Title: Fecal metabolites of germ-free, ASF-colonized and SPF C57BL/6 mice (C18 reversed-phase, negative mode)

Stool pellets from young adult male and female C57BL/6 mice were profiled by untargeted LC-MS. The mice were germ-free, colonized with the Altered Schaedler Flora (a defined community of eight bacterial strains), or specific-pathogen-free with a complex conventional microbiota. Comparing the three groups shows which fecal metabolites depend on gut microbes, and on how complex the community is. This method favours free fatty acids, oxylipins and bile acids.

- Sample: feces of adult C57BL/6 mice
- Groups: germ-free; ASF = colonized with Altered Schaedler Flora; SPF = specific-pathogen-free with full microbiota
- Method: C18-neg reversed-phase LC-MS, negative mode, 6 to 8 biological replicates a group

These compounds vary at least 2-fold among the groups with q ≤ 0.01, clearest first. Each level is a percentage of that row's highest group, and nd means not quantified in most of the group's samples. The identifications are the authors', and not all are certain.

Deoxycholic acid: germ-free = <1, ASF = <1, SPF = 100; beta-Muricholic acid: germ-free = <1, ASF = 10, SPF = 100; 4-Hydroxyphenylacetic acid: germ-free = <1, ASF = 100, SPF = 42; Ribothymidine: germ-free = 100, ASF = 6, SPF = 3; Porphobilinogen: germ-free = 70, ASF = 100, SPF = 4; Phenyllactic acid: germ-free = 1, ASF = 40, SPF = 100; N-Acetylalanine: germ-free = 56, ASF = 100, SPF = 6; Taurodeoxycholic acid: germ-free = <1, ASF = 8, SPF = 100; Lipoxin A5: germ-free = 3, ASF = 62, SPF = 100; Resolvin E1: germ-free = 8, ASF = 60, SPF = 100; Taurocholic acid: germ-free = 97, ASF = 100, SPF = 3; Taurochenodeoxycholic acid: germ-free = 100, ASF = 43, SPF = 3; N-Formylmethionine: germ-free = 13, ASF = 100, SPF = 35; 3-Hydroxyhexanoic acid: germ-free = 21, ASF = 62, SPF = 100; Taurohyodeoxycholic acid or Tauroursodeoxycholic acid: germ-free = 100, ASF = 67, SPF = 8; Indoleacetic acid: germ-free = 16, ASF = 49, SPF = 100; Tauro-alpha-muricholic acid or Tauro-beta-muricholic acid: germ-free = 100, ASF = 80, SPF = 8; Hexose: germ-free = 71, ASF = 100, SPF = 28; N-Acetyltyrosine: germ-free = 41, ASF = 100, SPF = 56; Sebacic acid: germ-free = 35, ASF = 27, SPF = 100; LPC O-16:0: germ-free = 100, ASF = 85, SPF = 23; Docosapentaenoic acid: germ-free = 40, ASF = 23, SPF = 100; 2-Hydroxypalmitic acid: germ-free = 28, ASF = 29, SPF = 100.
Levulinic acid: germ-free = 37, ASF = 33, SPF = 100; Palmitoylethanolamide: germ-free = 43, ASF = 100, SPF = 79; Docosahexaenoic acid: germ-free = 98, ASF = 47, SPF = 100.

Most taurine-conjugated bile acids are highest in germ-free and ASF feces and low in SPF feces, but taurodeoxycholic acid peaks in SPF feces; unconjugated beta-muricholic acid is not detected without microbes. Deoxycholic acid, a secondary bile acid made by bacterial 7α-dehydroxylation, appears only in SPF mice. Aromatic amino acid products of microbes, such as phenyllactic acid and indoleacetic acid, also rise with colonization.